Amino acids and related metabolites in human MDA-MB-231 breast cancer cells expressing the micropeptide hSPAR or its C-terminal domain

hSPAR is a small membrane micropeptide that the study proposes acts as a tumour suppressor in breast cancer cells. It is thought to block the glutamine transporter SLC38A2 and to stabilise the CDK inhibitor P27KIP1 by inhibiting the E3 ligase TRIM21, which together dampen mTORC1 signalling. MDA-MB-231 triple-negative breast cancer cells were transfected for 48 h with empty vector, full-length hSPAR, its cytoplasmic C-terminal domain (hSPAR-C), or an hSPAR construct whose start codons are mutated so no peptide is made (ΔATG1+2). Amino acids and related small metabolites were then measured by targeted HILIC LC-MS.

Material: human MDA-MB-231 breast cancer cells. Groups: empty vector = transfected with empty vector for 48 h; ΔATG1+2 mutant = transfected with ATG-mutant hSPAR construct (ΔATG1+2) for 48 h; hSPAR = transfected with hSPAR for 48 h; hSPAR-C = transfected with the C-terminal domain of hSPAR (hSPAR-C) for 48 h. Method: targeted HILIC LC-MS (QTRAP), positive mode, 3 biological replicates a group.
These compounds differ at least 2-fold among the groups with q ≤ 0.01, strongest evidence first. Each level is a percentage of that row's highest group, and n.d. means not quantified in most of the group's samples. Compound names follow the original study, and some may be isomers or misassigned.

molecule	empty vector	ΔATG1+2 mutant	hSPAR	hSPAR-C
Cystathionine	100	92	9	6
Glutamine	100	86	9	8
Gly-Phe	7	8	100	69
Phosphoethanolamine	12	11	100	93
Arginine	16	15	96	100
Methionine sulfoxide	14	11	68	100
Methionine	22	21	99	100
1-Methylhistidine	100	90	27	22
Citrulline	31	29	100	97
Ethanolamine	28	33	80	100
Ornithine	29	30	86	100
Proline	100	96	35	32
Alanine	100	94	39	36
Carnosine	36	32	89	100
2-Aminoadipic acid	100	86	34	36
Gly-Leu	39	35	100	82
Homoarginine	38	36	100	100
Isoleucine	100	91	41	43
Creatine	100	89	46	41
Aspartic acid	24	25	98	100
Glutamic acid	100	95	47	39
Threonine	100	95	47	46
Gly-Pro	40	37	100	99
trans-4-Hydroxyproline	100	92	43	39
Glycine	100	98	42	46
Phenylalanine	52	49	95	100
Glutathione disulfide	100	92	70	42
Asp-Phe	40	45	78	100
N6-Acetyllysine	38	35	100	61

Glutamine and cystathionine are highest in both control groups and fall to about a tenth of that level or less with hSPAR or hSPAR-C, while arginine, methionine, citrulline, ornithine and aspartate rise several-fold. The start-codon mutant closely tracks the empty vector, which ties these shifts to production of the peptide rather than to transfection itself. Fewer metabolites were detected in the hSPAR and hSPAR-C cells than in the controls.